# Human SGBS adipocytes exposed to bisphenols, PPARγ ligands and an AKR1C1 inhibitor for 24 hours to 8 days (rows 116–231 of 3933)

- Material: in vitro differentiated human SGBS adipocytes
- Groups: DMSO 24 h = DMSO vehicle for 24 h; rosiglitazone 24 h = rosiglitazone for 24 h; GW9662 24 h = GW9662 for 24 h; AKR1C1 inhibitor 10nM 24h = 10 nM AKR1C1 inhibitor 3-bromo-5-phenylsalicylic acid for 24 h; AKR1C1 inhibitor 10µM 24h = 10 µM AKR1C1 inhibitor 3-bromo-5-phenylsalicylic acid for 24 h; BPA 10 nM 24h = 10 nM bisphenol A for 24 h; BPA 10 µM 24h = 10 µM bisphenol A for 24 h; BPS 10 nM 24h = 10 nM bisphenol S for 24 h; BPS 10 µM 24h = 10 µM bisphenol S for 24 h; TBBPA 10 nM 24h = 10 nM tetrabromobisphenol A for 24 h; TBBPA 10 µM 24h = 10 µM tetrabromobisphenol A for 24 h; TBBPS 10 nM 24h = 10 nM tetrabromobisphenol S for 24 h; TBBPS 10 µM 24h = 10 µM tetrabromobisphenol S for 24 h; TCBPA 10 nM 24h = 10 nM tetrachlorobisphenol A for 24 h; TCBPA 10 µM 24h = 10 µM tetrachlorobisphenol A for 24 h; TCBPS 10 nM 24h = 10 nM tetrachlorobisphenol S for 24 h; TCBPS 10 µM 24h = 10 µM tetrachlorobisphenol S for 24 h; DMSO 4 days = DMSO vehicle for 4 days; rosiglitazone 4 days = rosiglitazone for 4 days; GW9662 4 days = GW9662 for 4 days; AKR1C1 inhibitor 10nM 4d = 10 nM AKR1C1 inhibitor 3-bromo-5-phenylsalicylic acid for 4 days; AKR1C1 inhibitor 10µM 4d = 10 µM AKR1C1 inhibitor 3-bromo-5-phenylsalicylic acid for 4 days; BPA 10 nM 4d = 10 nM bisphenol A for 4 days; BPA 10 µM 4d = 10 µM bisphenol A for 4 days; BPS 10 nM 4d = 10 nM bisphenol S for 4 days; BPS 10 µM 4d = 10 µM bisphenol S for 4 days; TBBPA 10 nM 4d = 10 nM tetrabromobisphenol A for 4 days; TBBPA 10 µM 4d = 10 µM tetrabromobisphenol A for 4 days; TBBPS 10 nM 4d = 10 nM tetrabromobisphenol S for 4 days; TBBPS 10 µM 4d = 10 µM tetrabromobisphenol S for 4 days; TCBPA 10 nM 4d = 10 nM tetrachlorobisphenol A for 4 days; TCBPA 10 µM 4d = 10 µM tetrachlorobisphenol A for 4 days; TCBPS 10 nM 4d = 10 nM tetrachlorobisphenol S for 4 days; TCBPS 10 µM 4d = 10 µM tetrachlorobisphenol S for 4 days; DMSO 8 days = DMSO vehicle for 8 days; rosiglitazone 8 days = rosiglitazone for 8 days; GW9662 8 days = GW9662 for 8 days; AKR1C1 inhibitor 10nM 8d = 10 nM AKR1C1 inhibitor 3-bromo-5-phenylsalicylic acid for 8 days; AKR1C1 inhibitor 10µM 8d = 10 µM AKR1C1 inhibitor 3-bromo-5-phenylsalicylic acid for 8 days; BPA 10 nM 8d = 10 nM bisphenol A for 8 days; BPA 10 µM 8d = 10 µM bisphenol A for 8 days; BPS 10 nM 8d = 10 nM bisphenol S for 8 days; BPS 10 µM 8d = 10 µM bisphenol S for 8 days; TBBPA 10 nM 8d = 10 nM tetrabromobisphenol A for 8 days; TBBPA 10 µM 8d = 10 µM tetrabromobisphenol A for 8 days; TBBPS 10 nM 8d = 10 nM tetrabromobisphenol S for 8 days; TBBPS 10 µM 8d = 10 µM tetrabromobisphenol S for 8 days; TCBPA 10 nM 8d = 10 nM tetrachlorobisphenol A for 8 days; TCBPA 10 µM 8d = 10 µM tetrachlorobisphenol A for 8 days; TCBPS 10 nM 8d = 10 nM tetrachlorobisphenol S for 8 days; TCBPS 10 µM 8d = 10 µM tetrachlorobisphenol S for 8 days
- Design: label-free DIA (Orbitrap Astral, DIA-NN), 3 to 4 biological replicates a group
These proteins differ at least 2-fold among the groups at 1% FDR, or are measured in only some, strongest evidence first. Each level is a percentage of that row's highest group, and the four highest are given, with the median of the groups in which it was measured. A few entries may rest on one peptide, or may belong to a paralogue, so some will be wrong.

| gene | protein | levels |
| --- | --- | --- |
| PDSS2 | All trans-polyprenyl-diphosphate synthase PDSS2 | rosiglitazone 8 days (100), AKR1C1 inhibitor 10µM 4d (97), AKR1C1 inhibitor 10µM 8d (97), BPS 10 µM 8d (95), median of 51 (81) |
| C1RL | Complement C1r subcomponent-like protein | BPA 10 µM 8d (100), BPA 10 nM 8d (71), TCBPS 10 nM 8d (66), TBBPS 10 nM 8d (65), median of 51 (28) |
| CD59 | CD59 glycoprotein | TBBPA 10 µM 8d (100), BPS 10 nM 8d (73), BPA 10 nM 8d (66), GW9662 4 days (53), median of 51 (31) |
| ACLY | ATP-citrate synthase | TCBPS 10 nM 8d (100), TBBPS 10 nM 8d (95), TCBPA 10 nM 8d (92), TBBPA 10 nM 8d (84), median of 51 (57) |
| ABHD4 | (Lyso)-N-acylphosphatidylethanolamine lipase | TCBPA 10 µM 8d (100), TBBPA 10 µM 8d (88), TCBPA 10 µM 4d (62), TBBPA 10 µM 4d (57), median of 51 (16) |
| GPAT3 | Glycerol-3-phosphate acyltransferase 3 | rosiglitazone 8 days (100), rosiglitazone 24 h (94), rosiglitazone 4 days (69), GW9662 24 h (67), median of 51 (27) |
| KIAA0408 | Uncharacterized protein KIAA0408 | BPA 10 µM 8d (100), AKR1C1 inhibitor 10nM 8d (98), DMSO 8 days (93), AKR1C1 inhibitor 10µM 8d (89), median of 51 (59) |
| C3 | Complement C3 | TBBPS 10 nM 8d (100), DMSO 8 days (99), TCBPS 10 nM 8d (98), TCBPS 10 nM 4d (97), median of 51 (67) |
| RBM24 | RNA-binding protein 24 | rosiglitazone 8 days (100), TBBPS 10 µM 8d (90), TCBPS 10 µM 8d (84), TBBPS 10 µM 4d (83), median of 51 (49) |
| PRRT4 | Proline-rich transmembrane protein 4 | DMSO 24 h (100), GW9662 24 h (90), AKR1C1 inhibitor 10µM 4d (90), TBBPA 10 nM 4d (89), median of 51 (74) |
| NDRG1 | Protein NDRG1 | TBBPA 10 µM 8d (100), TCBPA 10 µM 8d (49), TCBPA 10 µM 4d (43), TBBPA 10 µM 4d (42), median of 51 (25) |
| HEPACAM | Hepatic and glial cell adhesion molecule | rosiglitazone 8 days (100), TCBPS 10 µM 8d (66), TBBPS 10 µM 8d (65), rosiglitazone 4 days (56), median of 51 (28) |
| MXRA8 | Matrix remodeling-associated protein 8 | BPA 10 µM 8d (100), TCBPS 10 nM 8d (92), DMSO 8 days (86), TBBPS 10 nM 8d (86), median of 51 (53) |
| FYB1 | FYN-binding protein 1 | rosiglitazone 8 days (100), rosiglitazone 4 days (72), rosiglitazone 24 h (64), DMSO 24 h (46), median of 49 (26) |
| SQSTM1 | Sequestosome-1 | TBBPA 10 µM 8d (100), TCBPA 10 µM 8d (52), TBBPA 10 µM 4d (43), TCBPA 10 nM 24h (39), median of 51 (18) |
| H2AC11/H2AC18/H2AC12/… | Histone H2A type 1 | TBBPA 10 µM 8d (100), AKR1C1 inhibitor 10nM 8d (53), AKR1C1 inhibitor 10µM 24h (48), rosiglitazone 8 days (43), median of 51 (23) |
| JPT1 | Jupiter microtubule associated homolog 1 | DMSO 24 h (100), rosiglitazone 24 h (85), BPA 10 nM 24h (84), TBBPS 10 µM 24h (81), median of 51 (43) |
| TXNDC16 | Thioredoxin domain-containing protein 16 | TCBPS 10 nM 24h (100), TBBPS 10 µM 4d (90), TCBPA 10 µM 24h (87), TBBPS 10 µM 24h (86), median of 50 (66) |
| PRUNE2 | Protein prune homolog 2 | DMSO 8 days (100), BPA 10 µM 8d (91), TBBPS 10 nM 8d (85), GW9662 8 days (84), median of 51 (64) |
| LYNX1 | Ly-6/neurotoxin-like protein 1 | TBBPS 10 nM 8d (100), BPA 10 nM 8d (91), BPS 10 nM 8d (89), TCBPS 10 nM 8d (87), median of 51 (33) |
| PXMP4 | Peroxisomal membrane protein 4 | BPS 10 µM 8d (100), AKR1C1 inhibitor 10µM 8d (96), TBBPS 10 nM 8d (92), BPA 10 µM 8d (91), median of 51 (67) |
| LYZ | Lysozyme C | TCBPA 10 µM 4d (100), TCBPA 10 nM 4d (85), BPS 10 nM 4d (27), TCBPS 10 nM 24h (13), median of 37 (1) |
| CHCHD10 | Coiled-coil-helix-coiled-coil-helix domain-containing protein 10, mitochondrial | TBBPS 10 µM 8d (100), TBBPS 10 µM 4d (94), TCBPS 10 µM 4d (79), rosiglitazone 4 days (78), median of 51 (40) |
| ABCD2 | ATP-binding cassette sub-family D member 2 | TCBPS 10 µM 8d (100), TBBPS 10 µM 8d (97), AKR1C1 inhibitor 10µM 8d (94), rosiglitazone 8 days (93), median of 51 (61) |
| PKP2 | Plakophilin-2 | rosiglitazone 8 days (100), TBBPS 10 µM 8d (70), rosiglitazone 4 days (68), TBBPS 10 µM 4d (63), median of 51 (21) |
| TMT1B | Thiol S-methyltransferase TMT1B | BPA 10 µM 8d (100), TBBPA 10 nM 8d (86), TCBPA 10 nM 8d (80), TCBPS 10 nM 8d (77), median of 51 (35) |
| DAB2IP | Disabled homolog 2-interacting protein | TCBPA 10 nM 24h (100), BPA 10 µM 24h (77), TBBPA 10 µM 24h (75), TCBPS 10 nM 24h (74), median of 51 (49) |
| PDZD2 | PDZ domain-containing protein 2 | rosiglitazone 8 days (100), rosiglitazone 4 days (76), rosiglitazone 24 h (67), TBBPS 10 µM 8d (65), median of 50 (31) |
| UNC5B | Netrin receptor UNC5B | TCBPA 10 µM 8d (100), TBBPA 10 µM 8d (86), TBBPA 10 µM 4d (74), TCBPA 10 µM 4d (64), median of 51 (19) |
| DGAT2 | Diacylglycerol O-acyltransferase 2 | BPA 10 µM 8d (100), AKR1C1 inhibitor 10µM 8d (99), AKR1C1 inhibitor 10nM 8d (88), TBBPA 10 nM 8d (82), median of 51 (63) |
| MMP2 | 72 kDa type IV collagenase | TBBPA 10 µM 8d (100), TCBPA 10 µM 8d (64), TCBPA 10 µM 4d (56), TBBPA 10 µM 4d (47), median of 51 (30) |
| RPS27L | Ribosomal protein eS27-like | BPA 10 µM 4d (100), TBBPA 10 µM 4d (96), TCBPA 10 µM 24h (95), TCBPA 10 nM 24h (94), median of 51 (77) |
| SMIM26 | Small integral membrane protein 26 | rosiglitazone 8 days (100), rosiglitazone 4 days (78), BPS 10 µM 24h (69), TCBPA 10 nM 24h (69), median of 51 (46) |
| GRK3 | G protein-coupled receptor kinase 3 | TBBPS 10 nM 8d (100), BPS 10 µM 8d (97), TCBPS 10 nM 8d (96), TCBPA 10 nM 8d (96), median of 51 (59) |
| LPIN1 | Phosphatidate phosphatase LPIN1 | BPA 10 µM 8d (100), TBBPS 10 nM 8d (90), BPA 10 nM 8d (90), BPS 10 nM 8d (88), median of 51 (60) |
| FAM219B | Protein FAM219B | TBBPS 10 µM 24h (100), TCBPS 10 nM 24h (96), TCBPS 10 µM 24h (89), rosiglitazone 8 days (87), median of 51 (49) |
| TMEM35B | Transmembrane protein 35B | TBBPA 10 µM 8d (100), TCBPA 10 µM 8d (90), TCBPA 10 µM 4d (71), TBBPA 10 µM 4d (64), median of 51 (25) |
| IFI6 | Interferon alpha-inducible protein 6 | rosiglitazone 8 days (100), rosiglitazone 4 days (95), rosiglitazone 24 h (53), TBBPS 10 µM 4d (41), median of 41 (9) |
| SLC39A1 | Zinc transporter ZIP1 | TCBPS 10 nM 24h (100), TCBPA 10 µM 24h (95), BPS 10 nM 24h (93), BPS 10 µM 24h (88), median of 51 (60) |
| LAMB3 | Laminin subunit beta-3 | TBBPS 10 nM 8d (100), BPA 10 µM 8d (96), TCBPS 10 nM 8d (94), BPS 10 nM 8d (93), median of 51 (46) |
| RAB20 | Ras-related protein Rab-20 | rosiglitazone 8 days (100), rosiglitazone 4 days (81), rosiglitazone 24 h (72), TCBPS 10 µM 24h (69), median of 51 (43) |
| HPGD | 15-hydroxyprostaglandin dehydrogenase [NAD(+)] | rosiglitazone 8 days (100), TBBPS 10 µM 8d (45), rosiglitazone 4 days (36), TCBPS 10 µM 8d (28), median of 26 (8) |
| IFI16 | Gamma-interferon-inducible protein 16 | TBBPA 10 µM 8d (100), TCBPA 10 µM 8d (58), TCBPA 10 µM 4d (44), TBBPA 10 µM 4d (43), median of 51 (28) |
| NDUFAF1 | Complex I intermediate-associated protein 30, mitochondrial | rosiglitazone 8 days (100), rosiglitazone 4 days (100), rosiglitazone 24 h (90), GW9662 24 h (84), median of 51 (67) |
| ACSL6 | Long-chain-fatty-acid--CoA ligase 6 | TCBPS 10 nM 8d (100), TBBPS 10 nM 8d (90), TCBPA 10 nM 8d (74), BPS 10 nM 8d (73), median of 51 (21) |
| CYFIP2 | Cytoplasmic FMR1-interacting protein 2 | TBBPA 10 µM 8d (100), TCBPA 10 µM 4d (93), TCBPA 10 µM 8d (88), TBBPA 10 µM 4d (87), median of 51 (68) |
| CLCA2 | Calcium-activated chloride channel regulator 2 | DMSO 8 days (100), TCBPS 10 nM 8d (100), BPA 10 nM 8d (97), BPS 10 nM 8d (94), median of 49 (46) |
| NFASC | Neurofascin | TCBPS 10 nM 8d (100), BPA 10 nM 8d (89), TBBPS 10 nM 8d (88), TCBPA 10 nM 8d (84), median of 50 (30) |
| PIGO | GPI ethanolamine phosphate transferase 3, catalytic subunit | rosiglitazone 8 days (100), TCBPS 10 µM 8d (86), AKR1C1 inhibitor 10µM 8d (86), DMSO 24 h (86), median of 50 (71) |
| GGCX | Vitamin K-dependent gamma-carboxylase | TBBPS 10 µM 8d (100), TBBPS 10 µM 4d (94), TCBPS 10 µM 8d (92), TCBPS 10 µM 4d (89), median of 51 (66) |
| TPM1 | Tropomyosin alpha-1 chain | GW9662 24 h (100), AKR1C1 inhibitor 10nM 24h (99), BPA 10 nM 8d (93), TBBPA 10 µM 8d (93), median of 51 (49) |
| CADM3 | Cell adhesion molecule 3 | BPA 10 nM 8d (100), DMSO 8 days (97), BPA 10 µM 8d (93), TCBPA 10 µM 8d (90), median of 51 (42) |
| RBPMS | RNA-binding protein with multiple splicing | TCBPS 10 nM 24h (100), BPS 10 µM 24h (95), TCBPS 10 nM 4d (90), BPA 10 nM 24h (88), median of 51 (68) |
| EI24 | Etoposide-induced protein 2.4 homolog | TCBPS 10 µM 8d (100), rosiglitazone 8 days (97), TBBPS 10 µM 4d (93), TBBPS 10 µM 8d (88), median of 51 (70) |
| AKAP1 | A-kinase anchor protein 1, mitochondrial | rosiglitazone 8 days (100), rosiglitazone 4 days (85), TBBPS 10 µM 8d (73), rosiglitazone 24 h (71), median of 51 (39) |
| RSL1D1 | Ribosomal L1 domain-containing protein 1 | AKR1C1 inhibitor 10µM 24h (100), AKR1C1 inhibitor 10nM 24h (95), TBBPA 10 µM 8d (42), TBBPS 10 µM 24h (40), median of 51 (21) |
| SLC7A5 | Large neutral amino acids transporter small subunit 1 | TBBPA 10 µM 8d (100), TBBPA 10 µM 4d (61), TCBPA 10 µM 8d (60), TCBPA 10 µM 4d (50), median of 51 (26) |
| ANXA2 | Annexin A2 | TBBPA 10 µM 8d (100), BPA 10 nM 8d (92), DMSO 8 days (91), BPS 10 nM 8d (91), median of 51 (73) |
| MRPL53 | Large ribosomal subunit protein mL53 | rosiglitazone 8 days (100), rosiglitazone 24 h (94), TCBPS 10 nM 24h (88), TBBPS 10 nM 24h (86), median of 51 (69) |
| AAMDC | Mth938 domain-containing protein | TCBPS 10 µM 4d (100), BPS 10 µM 24h (82), TCBPS 10 nM 24h (81), BPS 10 nM 4d (79), median of 51 (60) |
| METTL17 | Ribosome assembly protein METTL17, mitochondrial | DMSO 24 h (100), rosiglitazone 24 h (97), GW9662 24 h (96), rosiglitazone 8 days (96), median of 51 (62) |
| COX17 | Cytochrome c oxidase copper chaperone | rosiglitazone 8 days (100), GW9662 8 days (66), AKR1C1 inhibitor 10µM 8d (53), rosiglitazone 4 days (47), median of 51 (27) |
| MOCOS | Molybdenum cofactor sulfurase | TBBPA 10 µM 8d (100), TCBPA 10 µM 8d (74), TBBPA 10 µM 4d (52), TCBPA 10 µM 4d (50), median of 51 (21) |
| FADS3 | Fatty acid desaturase 3 | BPS 10 µM 8d (100), GW9662 4 days (97), TCBPA 10 nM 8d (95), BPS 10 µM 4d (94), median of 51 (79) |
| ANXA4 | Annexin A4 | TBBPA 10 µM 8d (100), TCBPA 10 µM 8d (64), TBBPA 10 µM 4d (61), BPS 10 nM 8d (59), median of 51 (51) |
| BCL2L1 | Bcl-2-like protein 1 | TBBPA 10 µM 8d (100), TCBPA 10 µM 4d (74), GW9662 4 days (74), DMSO 4 days (72), median of 51 (44) |
| POMK | Protein O-mannose kinase | BPS 10 µM 8d (100), TBBPA 10 nM 8d (98), TCBPA 10 µM 24h (94), TBBPS 10 nM 24h (92), median of 51 (80) |
| STX11 | Syntaxin-11 | rosiglitazone 8 days (100), TBBPS 10 µM 8d (86), TBBPS 10 µM 4d (85), rosiglitazone 4 days (78), median of 51 (41) |
| PPP1R1B | Protein phosphatase 1 regulatory subunit 1B | rosiglitazone 8 days (100), TCBPS 10 nM 24h (76), rosiglitazone 4 days (75), GW9662 8 days (75), median of 51 (60) |
| NXPH4 | Neurexophilin-4 | TBBPS 10 µM 8d (100), TBBPS 10 µM 4d (92), rosiglitazone 4 days (81), TBBPA 10 µM 24h (77), median of 51 (46) |
| PPL | Periplakin | BPA 10 nM 8d (100), DMSO 8 days (98), BPA 10 µM 8d (96), BPS 10 nM 8d (95), median of 51 (30) |
| SVIL | Supervillin | rosiglitazone 8 days (100), rosiglitazone 4 days (84), rosiglitazone 24 h (75), TBBPS 10 µM 8d (65), median of 51 (47) |
| NRP1 | Neuropilin-1 | TBBPA 10 µM 8d (100), TCBPA 10 µM 8d (58), TBBPA 10 µM 4d (37), DMSO 24 h (35), median of 51 (26) |
| ADAMTS12 | A disintegrin and metalloproteinase with thrombospondin motifs 12 | rosiglitazone 24 h (100), TCBPS 10 µM 24h (88), rosiglitazone 4 days (87), TBBPS 10 µM 24h (84), median of 51 (41) |
| SLC4A4 | Electrogenic sodium bicarbonate cotransporter 1 | rosiglitazone 8 days (100), rosiglitazone 4 days (82), TBBPS 10 µM 8d (81), TBBPS 10 µM 4d (80), median of 51 (43) |
| ELOVL5 | Very long chain fatty acid elongase 5 | TCBPA 10 µM 24h (100), TCBPS 10 µM 24h (94), TBBPS 10 µM 24h (91), BPS 10 µM 24h (90), median of 51 (72) |
| AMBRA1 | Activating molecule in BECN1-regulated autophagy protein 1 | rosiglitazone 8 days (100), TCBPS 10 µM 8d (95), TBBPS 10 µM 8d (84), TCBPS 10 µM 4d (81), median of 51 (48) |
| GAS6 | Growth arrest-specific protein 6 | TCBPA 10 µM 8d (100), TCBPA 10 µM 4d (75), TBBPA 10 µM 8d (71), TBBPA 10 µM 4d (60), median of 51 (38) |
| CA12 | Carbonic anhydrase 12 | BPS 10 nM 8d (100), BPA 10 µM 8d (94), TBBPS 10 nM 8d (91), BPA 10 nM 8d (85), median of 50 (30) |
| SYNE1 | Nesprin-1 | TBBPA 10 µM 8d (100), TCBPA 10 µM 8d (79), TBBPA 10 µM 4d (58), TCBPA 10 µM 4d (54), median of 51 (22) |
| CMC1 | COX assembly mitochondrial protein homolog | AKR1C1 inhibitor 10nM 8d (100), TBBPS 10 nM 4d (99), DMSO 24 h (96), TBBPS 10 µM 8d (93), median of 51 (80) |
| LOXL1 | Lysyl oxidase homolog 1 | TCBPA 10 µM 8d (100), TBBPA 10 µM 8d (68), TCBPA 10 µM 4d (67), TBBPA 10 µM 4d (64), median of 51 (24) |
| ABLIM3 | Actin-binding LIM protein 3 | TCBPA 10 µM 8d (100), TBBPA 10 nM 8d (87), TBBPA 10 µM 8d (86), TBBPA 10 µM 4d (81), median of 51 (48) |
| LMF2 | Lipase maturation factor 2 | AKR1C1 inhibitor 10µM 4d (100), TBBPA 10 nM 8d (100), TBBPS 10 nM 24h (99), BPS 10 µM 24h (98), median of 51 (89) |
| WIPI1 | WD repeat domain phosphoinositide-interacting protein 1 | TBBPA 10 µM 8d (100), TCBPA 10 µM 8d (69), TCBPA 10 µM 4d (58), TBBPA 10 µM 4d (58), median of 51 (28) |
| PLIN2 | Perilipin-2 | TBBPA 10 µM 8d (100), BPS 10 µM 8d (35), TCBPS 10 nM 8d (34), TBBPS 10 nM 8d (34), median of 51 (26) |
| DMAC2 | Distal membrane-arm assembly complex protein 2 | TBBPA 10 µM 24h (100), rosiglitazone 24 h (95), TCBPA 10 nM 24h (95), TCBPS 10 µM 24h (92), median of 51 (55) |
| MAOA | Amine oxidase [flavin-containing] A | DMSO 8 days (100), TBBPA 10 nM 8d (96), BPA 10 nM 8d (96), BPA 10 µM 8d (94), median of 51 (39) |
| IGFBP4 | Insulin-like growth factor-binding protein 4 | TCBPA 10 µM 8d (100), TBBPA 10 µM 8d (95), TCBPA 10 µM 4d (88), TBBPA 10 µM 4d (86), median of 51 (32) |
| TIMP2 | Metalloproteinase inhibitor 2 | TBBPA 10 µM 8d (100), BPA 10 nM 4d (52), TCBPS 10 nM 8d (52), TCBPA 10 nM 8d (51), median of 51 (37) |
| PKLR | Pyruvate kinase PKLR | AKR1C1 inhibitor 10µM 24h (100), DMSO 24 h (95), rosiglitazone 24 h (93), BPA 10 nM 24h (91), median of 51 (31) |
| SLC38A2 | Sodium-coupled neutral amino acid symporter 2 | TBBPA 10 µM 8d (100), TCBPS 10 nM 24h (59), BPS 10 µM 24h (58), TBBPS 10 nM 24h (58), median of 51 (32) |
| PIGN | GPI ethanolamine phosphate transferase 1 | BPA 10 µM 8d (100), AKR1C1 inhibitor 10nM 8d (98), AKR1C1 inhibitor 10µM 8d (97), TCBPS 10 nM 4d (96), median of 51 (83) |
| NR1H3 | Oxysterols receptor LXR-alpha | rosiglitazone 4 days (100), rosiglitazone 8 days (96), rosiglitazone 24 h (90), TBBPS 10 µM 4d (90), median of 51 (58) |
| SLC6A8 | Sodium- and chloride-dependent creatine transporter 1 | rosiglitazone 8 days (100), rosiglitazone 4 days (86), BPS 10 µM 24h (81), TBBPA 10 nM 24h (80), median of 51 (64) |
| STEAP1 | STEAP1 protein | rosiglitazone 24 h (100), TBBPS 10 nM 24h (89), AKR1C1 inhibitor 10µM 24h (88), AKR1C1 inhibitor 10nM 24h (82), median of 51 (56) |
| MAOB | Amine oxidase [flavin-containing] B | BPA 10 µM 8d (100), GW9662 8 days (95), TCBPS 10 nM 8d (94), BPS 10 µM 8d (92), median of 51 (48) |
| ECSIT | Evolutionarily conserved signaling intermediate in Toll pathway, mitochondrial | rosiglitazone 4 days (100), GW9662 24 h (96), rosiglitazone 8 days (86), TCBPS 10 nM 24h (85), median of 51 (78) |
| FPGS | Folylpolyglutamate synthase, mitochondrial | TBBPS 10 µM 8d (100), TCBPS 10 µM 8d (96), AKR1C1 inhibitor 10nM 24h (93), BPS 10 µM 8d (92), median of 51 (82) |
| MRPL42 | Large ribosomal subunit protein mL42 | rosiglitazone 24 h (100), DMSO 24 h (84), rosiglitazone 8 days (81), GW9662 24 h (76), median of 51 (45) |
| ACIN1 | Apoptotic chromatin condensation inducer in the nucleus | TBBPS 10 µM 24h (100), TBBPS 10 nM 24h (93), DMSO 24 h (90), AKR1C1 inhibitor 10µM 24h (89), median of 51 (40) |
| ISLR | Immunoglobulin superfamily containing leucine-rich repeat protein | BPS 10 nM 8d (100), BPA 10 nM 8d (87), TCBPS 10 nM 8d (67), DMSO 4 days (65), median of 43 (31) |
| BBOX1 | Gamma-butyrobetaine dioxygenase | rosiglitazone 4 days (100), rosiglitazone 8 days (98), TBBPS 10 µM 24h (95), TBBPS 10 µM 4d (94), median of 51 (62) |
| HNRNPC | Heterogeneous nuclear ribonucleoproteins C1/C2 | AKR1C1 inhibitor 10µM 24h (100), AKR1C1 inhibitor 10nM 24h (93), TBBPS 10 µM 24h (53), TCBPS 10 µM 24h (51), median of 51 (22) |
| ITIH5 | Inter-alpha-trypsin inhibitor heavy chain H5 | rosiglitazone 8 days (100), rosiglitazone 4 days (96), rosiglitazone 24 h (66), AKR1C1 inhibitor 10µM 24h (64), median of 51 (42) |
| MYORG | Myogenesis-regulating glycosidase | TCBPS 10 nM 8d (100), TBBPS 10 nM 8d (99), TBBPA 10 nM 4d (96), BPS 10 nM 8d (93), median of 51 (79) |
| SNCG | Gamma-synuclein | BPS 10 µM 4d (100), DMSO 4 days (95), BPA 10 nM 4d (93), BPA 10 µM 4d (92), median of 51 (50) |
| TRABD2A | Metalloprotease TIKI1 | TBBPS 10 µM 24h (100), rosiglitazone 24 h (98), rosiglitazone 8 days (97), TBBPS 10 µM 4d (89), median of 50 (46) |
| MRPL34 | Large ribosomal subunit protein bL34m | rosiglitazone 8 days (100), DMSO 24 h (99), rosiglitazone 24 h (90), rosiglitazone 4 days (89), median of 51 (69) |
| PLD3 | 5'-3' exonuclease PLD3 | TBBPA 10 nM 8d (100), TCBPS 10 nM 8d (97), TCBPS 10 nM 4d (96), BPS 10 nM 4d (96), median of 51 (87) |
| TULP3 | Tubby-related protein 3 | TBBPA 10 µM 8d (100), TCBPA 10 µM 8d (42), TBBPA 10 µM 4d (38), TCBPA 10 µM 4d (33), median of 51 (19) |
| MRPL52 | Large ribosomal subunit protein mL52 | DMSO 24 h (100), BPS 10 nM 24h (88), rosiglitazone 4 days (87), rosiglitazone 8 days (86), median of 51 (73) |
| MTG1 | Mitochondrial ribosome-associated GTPase 1 | BPS 10 µM 4d (100), TBBPA 10 nM 4d (99), AKR1C1 inhibitor 10µM 8d (98), TCBPA 10 nM 4d (96), median of 51 (87) |
| CDK5RAP1 | Mitochondrial tRNA methylthiotransferase CDK5RAP1 | TCBPS 10 µM 24h (100), rosiglitazone 4 days (100), TBBPS 10 µM 4d (97), rosiglitazone 8 days (91), median of 51 (63) |
| BHMT2 | S-methylmethionine--homocysteine S-methyltransferase BHMT2 | rosiglitazone 8 days (100), rosiglitazone 4 days (91), TCBPS 10 µM 24h (87), rosiglitazone 24 h (80), median of 51 (55) |
| DNAJB9 | DnaJ homolog subfamily B member 9 | TBBPA 10 µM 8d (100), TCBPA 10 µM 8d (29), TCBPA 10 µM 4d (21), TBBPA 10 µM 4d (17), median of 51 (11) |